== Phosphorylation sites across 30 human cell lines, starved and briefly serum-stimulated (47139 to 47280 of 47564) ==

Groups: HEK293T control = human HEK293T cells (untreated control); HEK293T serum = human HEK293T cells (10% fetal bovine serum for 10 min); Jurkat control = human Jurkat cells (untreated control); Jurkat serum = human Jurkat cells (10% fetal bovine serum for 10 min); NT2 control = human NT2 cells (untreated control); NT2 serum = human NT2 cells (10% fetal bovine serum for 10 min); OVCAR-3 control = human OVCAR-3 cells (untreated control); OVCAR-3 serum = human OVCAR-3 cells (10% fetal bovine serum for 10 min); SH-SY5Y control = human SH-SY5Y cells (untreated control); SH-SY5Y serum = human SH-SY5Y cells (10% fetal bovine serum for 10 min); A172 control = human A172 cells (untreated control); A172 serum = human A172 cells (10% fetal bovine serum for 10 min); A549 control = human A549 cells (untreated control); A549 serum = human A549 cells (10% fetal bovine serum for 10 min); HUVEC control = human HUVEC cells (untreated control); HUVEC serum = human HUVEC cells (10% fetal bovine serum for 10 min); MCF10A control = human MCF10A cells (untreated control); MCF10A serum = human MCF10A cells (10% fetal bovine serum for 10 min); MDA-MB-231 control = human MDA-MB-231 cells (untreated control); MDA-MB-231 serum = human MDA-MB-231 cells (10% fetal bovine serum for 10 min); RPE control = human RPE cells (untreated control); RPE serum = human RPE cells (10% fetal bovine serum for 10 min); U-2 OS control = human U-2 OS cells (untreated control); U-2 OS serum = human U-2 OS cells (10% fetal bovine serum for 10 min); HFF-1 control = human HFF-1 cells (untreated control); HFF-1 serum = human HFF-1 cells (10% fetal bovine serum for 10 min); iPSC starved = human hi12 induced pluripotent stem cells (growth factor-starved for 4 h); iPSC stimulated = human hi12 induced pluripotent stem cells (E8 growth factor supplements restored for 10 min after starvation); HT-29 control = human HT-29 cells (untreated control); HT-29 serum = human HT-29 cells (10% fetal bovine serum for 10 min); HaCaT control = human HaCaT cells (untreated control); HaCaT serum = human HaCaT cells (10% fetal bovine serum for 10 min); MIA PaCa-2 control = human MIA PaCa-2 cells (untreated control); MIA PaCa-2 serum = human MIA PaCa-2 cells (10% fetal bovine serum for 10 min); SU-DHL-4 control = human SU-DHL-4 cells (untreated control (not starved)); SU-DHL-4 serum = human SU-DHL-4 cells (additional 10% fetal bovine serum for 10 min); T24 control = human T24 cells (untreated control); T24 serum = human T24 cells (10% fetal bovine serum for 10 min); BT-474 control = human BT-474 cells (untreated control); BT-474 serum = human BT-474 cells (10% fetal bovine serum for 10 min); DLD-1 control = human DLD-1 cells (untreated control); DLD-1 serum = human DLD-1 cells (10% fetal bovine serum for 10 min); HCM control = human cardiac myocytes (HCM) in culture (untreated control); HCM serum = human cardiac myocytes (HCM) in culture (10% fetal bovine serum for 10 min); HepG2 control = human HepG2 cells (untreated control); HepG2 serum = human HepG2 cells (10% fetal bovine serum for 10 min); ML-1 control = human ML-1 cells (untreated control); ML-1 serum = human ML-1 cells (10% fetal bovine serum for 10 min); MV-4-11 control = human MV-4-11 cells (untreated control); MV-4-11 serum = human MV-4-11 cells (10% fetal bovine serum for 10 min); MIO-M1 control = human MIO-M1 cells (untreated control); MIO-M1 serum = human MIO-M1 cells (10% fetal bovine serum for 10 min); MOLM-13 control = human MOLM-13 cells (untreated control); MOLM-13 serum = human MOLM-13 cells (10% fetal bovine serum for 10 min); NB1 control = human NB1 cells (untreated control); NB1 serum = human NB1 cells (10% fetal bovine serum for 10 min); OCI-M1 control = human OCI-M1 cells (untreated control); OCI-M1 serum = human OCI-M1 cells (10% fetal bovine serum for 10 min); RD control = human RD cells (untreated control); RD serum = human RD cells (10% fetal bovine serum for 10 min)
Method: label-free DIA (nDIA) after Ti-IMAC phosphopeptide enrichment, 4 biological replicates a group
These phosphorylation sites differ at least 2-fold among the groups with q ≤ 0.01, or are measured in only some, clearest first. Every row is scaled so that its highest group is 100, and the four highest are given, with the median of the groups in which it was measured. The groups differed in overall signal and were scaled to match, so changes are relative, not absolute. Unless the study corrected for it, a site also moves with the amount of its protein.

PIEZO2 S2073, Piezo-type mechanosensitive ion channel component 2 [Q9H5I5]; MIO-M1 serum (100), MIO-M1 control (27)
FBRSL1 T298, Fibrosin-1-like protein [Q9HCM7]; BT-474 control (100), BT-474 serum (29)
TBC1D1 S510, TBC1 domain family member 1 [Q86TI0]; OVCAR-3 control (100), OVCAR-3 serum (28)
CTNND2 S327, Catenin delta-2 [Q9UQB3]; BT-474 control (100), BT-474 serum (89), NB1 control (54), NB1 serum (43)
AAK1 T674, AP2-associated protein kinase 1 [Q2M2I8]; HaCaT control (100), HaCaT serum (31)
PRSS46P S13, Putative serine protease 46 [E5RG02]; OCI-M1 serum (100), OCI-M1 control (88), DLD-1 serum (73), DLD-1 control (50)
GPX1 S34, Glutathione peroxidase 1 [P07203]; MCF10A control (100), HCM control (59), MV-4-11 control (37), HCM serum (35), median of 6 (35)
KIAA1328 S75, Protein hinderin [Q86T90]; SU-DHL-4 control (100), SU-DHL-4 serum (73), T24 control (32), T24 serum (29)
AP1AR S186, AP-1 complex-associated regulatory protein [Q63HQ0]; NB1 control (100), NB1 serum (53), NT2 serum (42), NT2 control (37)
POM121C T301, Nuclear envelope pore membrane protein POM 121C [A8CG34]; MCF10A serum (100), MIA PaCa-2 serum (92), MCF10A control (90), MIA PaCa-2 control (79), median of 6 (79)
RAI2 S473, Retinoic acid-induced protein 2 [Q9Y5P3]; BT-474 control (100), HCM control (73), BT-474 serum (49), HCM serum (27)
ZNF639 S182, Zinc finger protein 639 [Q9UID6]; iPSC stimulated (100), iPSC starved (28)
NOL10 Y73, Nucleolar protein 10 [Q9BSC4]; MOLM-13 serum (100), MOLM-13 control (44), OCI-M1 serum (33), OCI-M1 control (28)
KYNU S75, Kynureninase [Q16719]; A549 control (100), A549 serum (77), MCF10A serum (34), MCF10A control (31)
MYCT1 S155, Myc target protein 1 [Q8N699]; HUVEC control (100), HUVEC serum (37)
DVL2 S630, Segment polarity protein dishevelled homolog DVL-2 [O14641]; OVCAR-3 control (100), OVCAR-3 serum (28)
TFCP2 S353, Alpha-globin transcription factor CP2 [Q12800]; SU-DHL-4 control (100), SU-DHL-4 serum (90), OCI-M1 control (44), Jurkat serum (37), median of 6 (37)
HECW1 T865, E3 ubiquitin-protein ligase HECW1 [Q76N89]; HFF-1 control (100), A172 serum (95), A172 control (44), HFF-1 serum (33)
ABCG2 S4, Broad substrate specificity ATP-binding cassette transporter ABCG2 [Q9UNQ0]; ML-1 control (100), ML-1 serum (28)
ARHGEF2 S896, Rho guanine nucleotide exchange factor 2 [Q92974]; MIO-M1 serum (100), MIO-M1 control (36)
FLNA S962, Filamin-A [P21333]; HFF-1 control (100), HCM control (88), HUVEC control (84), MIO-M1 control (78), median of 12 (59)
DISP2 S131, Protein dispatched homolog 2 [A7MBM2]; ML-1 control (100), ML-1 serum (28)
MAST4 T1382, Microtubule-associated serine/threonine-protein kinase 4 [O15021]; HUVEC serum (100), MCF10A control (79), HUVEC control (56), HT-29 control (48), median of 6 (48)
FER Y200, Tyrosine-protein kinase Fer [P16591]; OVCAR-3 serum (100), OVCAR-3 control (92), MCF10A serum (41), MCF10A control (28)
SAMHD1 S18, Deoxynucleoside triphosphate triphosphohydrolase SAMHD1 [Q9Y3Z3]; SU-DHL-4 serum (100), SU-DHL-4 control (30)
OXR1 S14, Oxidation resistance protein 1 [Q8N573]; HFF-1 control (100), HFF-1 serum (42)
MAP1B T565, Microtubule-associated protein 1B [P46821]; MCF10A control (100), MCF10A serum (27)
MTHFD1 T314, C-1-tetrahydrofolate synthase, cytoplasmic [P11586]; MV-4-11 serum (100), MV-4-11 control (88), MOLM-13 serum (53), OCI-M1 serum (44), median of 6 (44)
KRI1 S622, Protein KRI1 homolog [Q8N9T8]; HFF-1 control (100), HFF-1 serum (32)
SPECC1L T67, Cytospin-A [Q69YQ0]; T24 serum (100), T24 control (32)
JPH1 S185, Junctophilin-1 [Q9HDC5]; Jurkat control (100), BT-474 serum (99), HEK293T serum (89), Jurkat serum (74), median of 8 (72)
PREX2 S753, Phosphatidylinositol 3,4,5-trisphosphate-dependent Rac exchanger 2 protein [Q70Z35]; NT2 serum (100), NT2 control (28)
EPRS1 T1391, Bifunctional glutamate/proline--tRNA ligase [P07814]; HFF-1 control (100), HUVEC control (66), HUVEC serum (43), HFF-1 serum (39)
PXN S91, Paxillin [P49023]; HCM serum (100), HCM control (43)
NUP35 S252, Nucleoporin NUP35 [Q8NFH5]; MV-4-11 control (100), MV-4-11 serum (84), MOLM-13 serum (84), MOLM-13 control (76), median of 6 (76)
AKAP12 S96, A-kinase anchor protein 12 [Q02952]; OVCAR-3 serum (100), HUVEC serum (97), HCM serum (89), OVCAR-3 control (79), median of 8 (70)
SLITRK6 Y756, SLIT and NTRK-like protein 6 [Q9H5Y7]; BT-474 control (100), BT-474 serum (28)
TNFAIP3 S376, Tumor necrosis factor alpha-induced protein 3 [P21580]; MCF10A serum (100), MCF10A control (31)
PKP2 Y243, Plakophilin-2 [Q99959]; T24 control (100), MDA-MB-231 serum (75), T24 serum (36), MDA-MB-231 control (29)
FBRS S281, Probable fibrosin-1 [Q9HAH7]; SH-SY5Y control (100), SH-SY5Y serum (85), HEK293T control (54), HEK293T serum (28)
GZF1 T271, GDNF-inducible zinc finger protein 1 [Q9H116]; T24 control (100), T24 serum (28)
NKTR T472, NK-tumor recognition protein [P30414]; HEK293T control (100), HEK293T serum (39)
KIF5B S950, Kinesin-1 heavy chain [P33176]; SU-DHL-4 control (100), SU-DHL-4 serum (73), U-2 OS serum (38), U-2 OS control (32)
PRCC T239, Proline-rich protein PRCC [Q92733]; HEK293T control (100), iPSC stimulated (61), iPSC starved (59), HT-29 control (53), median of 8 (52)
RELCH S65, RAB11-binding protein RELCH [Q9P260]; HUVEC control (100), HUVEC serum (30)
TIPRL S124, TIP41-like protein [O75663]; MOLM-13 serum (100), MOLM-13 control (87), MV-4-11 serum (84), MV-4-11 control (75), median of 8 (59)
PLEKHA1 S335, Pleckstrin homology domain-containing family A member 1 [Q9HB21]; HEK293T serum (100), HEK293T control (32)
ARAP2 T337, Arf-GAP with Rho-GAP domain, ANK repeat and PH domain-containing protein 2 [Q8WZ64]; U-2 OS serum (100), U-2 OS control (29)
PABPC1 Y382, Polyadenylate-binding protein 1 [P11940]; MOLM-13 control (100), MV-4-11 control (72), MOLM-13 serum (70), MV-4-11 serum (51), median of 6 (51)
MISP S214 and/or T219, Mitotic interactor and substrate of PLK1 [Q8IVT2]; OVCAR-3 serum (100), OVCAR-3 control (97), DLD-1 control (70), HaCaT control (67), median of 8 (66)
SLC16A3 T261, Monocarboxylate transporter 4 [O15427]; SU-DHL-4 serum (100), SU-DHL-4 control (28)
TERF2 S12, Telomeric repeat-binding factor 2 [Q15554]; U-2 OS control (100), U-2 OS serum (29)
TAOK2 S853, Serine/threonine-protein kinase TAO2 [Q9UL54]; A172 control (100), A172 serum (29)
CEP152 S1247, Centrosomal protein of 152 kDa [O94986]; Jurkat control (100), OCI-M1 control (100), MV-4-11 control (99), Jurkat serum (90), median of 10 (50)
PPP3CA S438, Protein phosphatase 3 catalytic subunit alpha [Q08209]; U-2 OS control (100), U-2 OS serum (84), ML-1 control (77), ML-1 serum (53), median of 8 (43)
CYP4Z1 S197, Cytochrome P450 4Z1 [Q86W10]; DLD-1 control (100), DLD-1 serum (82), BT-474 control (42), NB1 control (32), median of 6 (32)
EPN3 S184, Epsin-3 [Q9H201]; OVCAR-3 control (100), OVCAR-3 serum (31)
RELCH S66, RAB11-binding protein RELCH [Q9P260]; HUVEC control (100), HUVEC serum (33)
STRN3 T150, Striatin-3 [Q13033]; HaCaT control (100), HaCaT serum (96), HepG2 control (37), HepG2 serum (33)
NUTM2F S618, NUT family member 2F [A1L443]; iPSC stimulated (100), iPSC starved (93), NT2 control (47), NT2 serum (33)
C7orf57 S250, Uncharacterized protein C7orf57 [Q8NEG2]; A172 serum (100), A172 control (85), iPSC stimulated (40), iPSC starved (33)
MTSS1 S569, Protein MTSS 1 [O43312]; HCM serum (100), HCM control (69), HUVEC serum (53), HUVEC control (46)
DISP1 S1380, Protein dispatched homolog 1 [Q96F81]; OVCAR-3 control (100), OVCAR-3 serum (29)
PDE1C Y155, Dual specificity calcium/calmodulin-dependent 3',5'-cyclic nucleotide phosphodiesterase 1C [Q14123]; RPE serum (100), MIO-M1 serum (90), RPE control (55), MIO-M1 control (34)
ANKS1B S738, Ankyrin repeat and sterile alpha motif domain-containing protein 1B [Q7Z6G8]; HCM control (100), HCM serum (29)
FKBP15 S1056, FK506-binding protein 15 [Q5T1M5]; MOLM-13 serum (100), MOLM-13 control (87), RD control (43), RD serum (38)
NAV1 S1275, Neuron navigator 1 [Q8NEY1]; HCM serum (100), HCM control (68), RD serum (45), RD control (43)
EPB42 S248, Protein 4.2 [P16452]; OCI-M1 serum (100), OCI-M1 control (95), BT-474 control (81), BT-474 serum (74), median of 6 (74)
PITRM1 T897, Presequence protease, mitochondrial [Q5JRX3]; HepG2 control (100), HepG2 serum (70), OCI-M1 serum (47), OCI-M1 control (37)
PRUNE2 S1723, Protein prune homolog 2 [Q8WUY3]; HCM serum (100), HCM control (34)
POM121C S415, Nuclear envelope pore membrane protein POM 121C [A8CG34]; HEK293T control (100), HEK293T serum (32)
PCNX3 S1933, Pecanex-like protein 3 [Q9H6A9]; OVCAR-3 control (100), MIO-M1 serum (85), OVCAR-3 serum (57), ML-1 control (50), median of 6 (50)
GCSAML S106, Germinal center-associated signaling and motility-like protein [Q5JQS6]; OCI-M1 serum (100), OCI-M1 control (36)
PSMD3 T69 and/or T71, 26S proteasome non-ATPase regulatory subunit 3 [O43242]; A172 control (100), SU-DHL-4 serum (73), A172 serum (71), MDA-MB-231 control (65), median of 16 (53)
FLOT2 S224, Flotillin-2 [Q14254]; OVCAR-3 control (100), OVCAR-3 serum (36)
CASP1 S289, Caspase-1 [P29466]; MCF10A control (100), MCF10A serum (66), MV-4-11 serum (35), MV-4-11 control (31)
USP43 Y1099, Ubiquitin carboxyl-terminal hydrolase 43 [Q70EL4]; A549 control (100), A549 serum (35)
INPPL1 S43, Phosphatidylinositol 3,4,5-trisphosphate 5-phosphatase 2 [O15357]; SU-DHL-4 control (100), SU-DHL-4 serum (29)
HJURP S295, Holliday junction recognition protein [Q8NCD3]; SU-DHL-4 control (100), SU-DHL-4 serum (81), OCI-M1 control (52), OCI-M1 serum (29)
ZBTB44 T132, Zinc finger and BTB domain-containing protein 44 [Q8NCP5]; OCI-M1 control (100), OCI-M1 serum (92), MOLM-13 control (38), MOLM-13 serum (37)
FBXL6 S313, F-box/LRR-repeat protein 6 [Q8N531]; MOLM-13 serum (100), MOLM-13 control (88), OCI-M1 control (38), OCI-M1 serum (30)
ITPR1 S1767, Inositol 1,4,5-trisphosphate-gated calcium channel ITPR1 [Q14643]; MV-4-11 serum (100), MV-4-11 control (98), OCI-M1 serum (51), OCI-M1 control (46)
LSM7 S11, U6 snRNA-associated Sm-like protein LSm7 [Q9UK45]; SU-DHL-4 serum (100), SU-DHL-4 control (87), MOLM-13 control (38), MOLM-13 serum (32)
CACNA1H S1587, Voltage-dependent T-type calcium channel subunit alpha-1H [O95180]; ML-1 serum (100), ML-1 control (39)
PPM1K S248, Protein phosphatase Mn(2+)-dependent 1K [Q8N3J5]; SU-DHL-4 serum (100), SU-DHL-4 control (96), HepG2 serum (76), HCM control (69), median of 12 (50)
ILDR1 S422, Immunoglobulin-like domain-containing receptor 1 [Q86SU0]; BT-474 serum (100), BT-474 control (30)
CASP8AP2 S1264, CASP8-associated protein 2 [Q9UKL3]; Jurkat serum (100), Jurkat control (33)
PHIP S142, PH-interacting protein [Q8WWQ0]; Jurkat serum (100), Jurkat control (31)
SIRT6 Y257 and/or T263, NAD-dependent protein deacylase sirtuin-6 [Q8N6T7]; HFF-1 control (100), HFF-1 serum (83), HUVEC serum (53), RPE serum (49), median of 6 (49)
MLH1 S2, DNA mismatch repair protein Mlh1 [P40692]; SU-DHL-4 control (100), SU-DHL-4 serum (59), MOLM-13 serum (37), MOLM-13 control (37)
PTGES3 S39, Prostaglandin E synthase 3 [Q15185]; MV-4-11 serum (100), MV-4-11 control (90), SU-DHL-4 control (64), MOLM-13 serum (56), median of 6 (56)
FAM83A S348, Protein FAM83A [Q86UY5]; MCF10A control (100), MCF10A serum (44)
TRIM72 S189, Tripartite motif-containing protein 72 [Q6ZMU5]; RD control (100), RD serum (99), MOLM-13 serum (48), MOLM-13 control (38)
SHANK1 S1436, SH3 and multiple ankyrin repeat domains protein 1 [Q9Y566]; NB1 control (100), NB1 serum (81), MOLM-13 serum (81), MOLM-13 control (30)
TSHZ3 S666, Teashirt homolog 3 [Q63HK5]; A172 serum (100), A172 control (88), RD serum (75), U-2 OS serum (71), median of 8 (70)
TSHZ3 S670, Teashirt homolog 3 [Q63HK5]; A172 serum (100), A172 control (86), RD serum (71), U-2 OS serum (66), median of 8 (66)
SMIM1 S6, Small integral membrane protein 1 [B2RUZ4]; HepG2 serum (100), ML-1 serum (74), ML-1 control (72), HepG2 control (56), median of 6 (56)
HCCS Y61, Holocytochrome c-type synthase [P53701]; OVCAR-3 serum (100), OVCAR-3 control (33)
TNS2 T56, Tensin-2 [Q63HR2]; ML-1 control (100), HCM control (87), ML-1 serum (65), HCM serum (42)
ABCA8 S1310, ABC-type organic anion transporter ABCA8 [O94911]; HCM control (100), HCM serum (37)
PLEKHO2 T338, Pleckstrin homology domain-containing family O member 2 [Q8TD55]; HUVEC serum (100), iPSC stimulated (78), iPSC starved (78), SU-DHL-4 control (42), median of 6 (42)
STXBP5 Y935, Syntaxin-binding protein 5 [Q5T5C0]; ML-1 serum (100), ML-1 control (38)
NOS3 T1175, Nitric oxide synthase 3 [P29474]; HUVEC control (100), HUVEC serum (42)
MYCBP2 S2555, E3 ubiquitin-protein ligase MYCBP2 [O75592]; Jurkat control (100), SU-DHL-4 serum (45), Jurkat serum (43), SU-DHL-4 control (29)
KRT5 S579, Keratin, type II cytoskeletal 5 [P13647]; HaCaT control (100), HaCaT serum (80), MCF10A control (51), MCF10A serum (35)
JPT2 S7, Jupiter microtubule associated homolog 2 [Q9H910]; iPSC starved (100), T24 serum (79), T24 control (76), iPSC stimulated (60), median of 6 (60)
SAMD14 S92, Sterile alpha motif domain-containing protein 14 [Q8IZD0]; SH-SY5Y serum (100), HUVEC control (84), HUVEC serum (77), SH-SY5Y control (31)
COL17A1 S180, Collagen alpha-1(XVII) chain [Q9UMD9]; HaCaT control (100), MCF10A serum (95), MCF10A control (93), HaCaT serum (41)
SESN2 S60, Sestrin-2 [P58004]; OCI-M1 serum (100), OCI-M1 control (92), SU-DHL-4 serum (39), SU-DHL-4 control (34)
SYNPO2L T705, Synaptopodin 2-like protein [Q9H987]; HFF-1 serum (100), HFF-1 control (29)
CENPL S38, Centromere protein L [Q8N0S6]; U-2 OS control (100), U-2 OS serum (32)
ERCC6L2 T1209, DNA excision repair protein ERCC-6-like 2 [Q5T890]; A172 control (100), A172 serum (33)
CCDC120 S10, Coiled-coil domain-containing protein 120 [Q96HB5]; HaCaT serum (100), HaCaT control (38)
MS4A1 T2, B-lymphocyte antigen CD20 [P11836]; SU-DHL-4 serum (100), SU-DHL-4 control (32)
PIEZO1 S393, Piezo-type mechanosensitive ion channel component 1 [Q92508]; MIA PaCa-2 control (100), OCI-M1 serum (61), OCI-M1 control (57), MIA PaCa-2 serum (36)
BMX Y224, Cytoplasmic tyrosine-protein kinase BMX [P51813]; HUVEC serum (100), HUVEC control (39)
ALDOA S301, Fructose-bisphosphate aldolase A [P04075]; MV-4-11 serum (100), MV-4-11 control (77), MOLM-13 control (38), MOLM-13 serum (35)
BABAM1 Y247, BRISC and BRCA1-A complex member 1 [Q9NWV8]; NT2 serum (100), NT2 control (35)
PCDHA12 S763, Protocadherin alpha-12 [Q9UN75]; NT2 serum (100), NT2 control (99), OCI-M1 serum (39), OCI-M1 control (37)
GPM6A S270, Neuronal membrane glycoprotein M6-a [P51674]; A172 control (100), A172 serum (37)
TBC1D8B S718, TBC1 domain family member 8B [Q0IIM8]; ML-1 control (100), HepG2 serum (73), RPE serum (70), ML-1 serum (67), median of 8 (64)
PRICKLE2 T534, Prickle-like protein 2 [Q7Z3G6]; A549 control (100), A549 serum (75), A172 serum (49), A172 control (31)
GPRIN2 S140, G protein-regulated inducer of neurite outgrowth 2 [O60269]; A549 serum (100), A549 control (38)
BEND3 S710, BEN domain-containing protein 3 [Q5T5X7]; HepG2 serum (100), HepG2 control (65), OCI-M1 serum (47), RD serum (43), median of 6 (43)
RHOBTB3 S41, Rho-related BTB domain-containing protein 3 [O94955]; HaCaT control (100), HaCaT serum (64), MIO-M1 serum (37), MIO-M1 control (33)
LRCH1 S335, Leucine-rich repeat and calponin homology domain-containing protein 1 [Q9Y2L9]; DLD-1 control (100), DLD-1 serum (98), MV-4-11 serum (51), MV-4-11 control (35)
COL6A3 S2373, Collagen alpha-3(VI) chain [P12111]; HCM control (100), HCM serum (30)
ZNF318 S1623, Zinc finger protein 318 [Q5VUA4]; SU-DHL-4 serum (100), SU-DHL-4 control (31)
DHCR24 T99, Delta(24)-sterol reductase [Q15392]; MV-4-11 serum (100), MV-4-11 control (91), MOLM-13 serum (50), MOLM-13 control (33)
SLC27A3 S92, Long-chain fatty acid transport protein 3 [Q5K4L6]; MOLM-13 control (100), MOLM-13 serum (89), MCF10A control (56), OVCAR-3 serum (52), median of 6 (52)
TAGAP S714, T-cell activation Rho GTPase-activating protein [Q8N103]; SU-DHL-4 control (100), MOLM-13 control (85), MOLM-13 serum (78), SU-DHL-4 serum (75), median of 8 (48)
ZFHX4 S2727, Zinc finger homeobox protein 4 [Q86UP3]; SH-SY5Y serum (100), SH-SY5Y control (31)
ATP13A3 S107, Polyamine-transporting ATPase 13A3 [Q9H7F0]; MCF10A control (100), MCF10A serum (94), SU-DHL-4 control (82), SU-DHL-4 serum (75), median of 6 (75)
PIK3AP1 T768, Phosphoinositide 3-kinase adapter protein 1 [Q6ZUJ8]; OCI-M1 control (100), OCI-M1 serum (73), MV-4-11 control (62), MOLM-13 control (50), median of 6 (50)
RBL2 S1138, Retinoblastoma-like protein 2 [Q08999]; HEK293T control (100), HEK293T serum (55), SU-DHL-4 control (40), SU-DHL-4 serum (35)
DST S6060, Dystonin [Q03001]; HT-29 serum (100), HT-29 control (34)
KIAA1549L S1681, UPF0606 protein KIAA1549L [Q6ZVL6]; SH-SY5Y control (100), SH-SY5Y serum (66), U-2 OS control (49), U-2 OS serum (30)
KCNK9 S338, Potassium channel subfamily K member 9 [Q9NPC2]; NB1 control (100), NB1 serum (34)
HIVEP1 S1387, Zinc finger protein 40 [P15822]; MIA PaCa-2 control (100), HT-29 control (69), MIA PaCa-2 serum (41), HT-29 serum (33)
ZNF750 S379, Zinc finger protein 750 [Q32MQ0]; OVCAR-3 control (100), OVCAR-3 serum (75), BT-474 control (47), BT-474 serum (31)
ERN1 S729, Serine/threonine-protein kinase/endoribonuclease IRE1 [O75460]; HepG2 control (100), HepG2 serum (35)
EZR S144, Ezrin [P15311]; OVCAR-3 control (100), OVCAR-3 serum (81), HaCaT serum (74), HT-29 serum (73), median of 10 (68)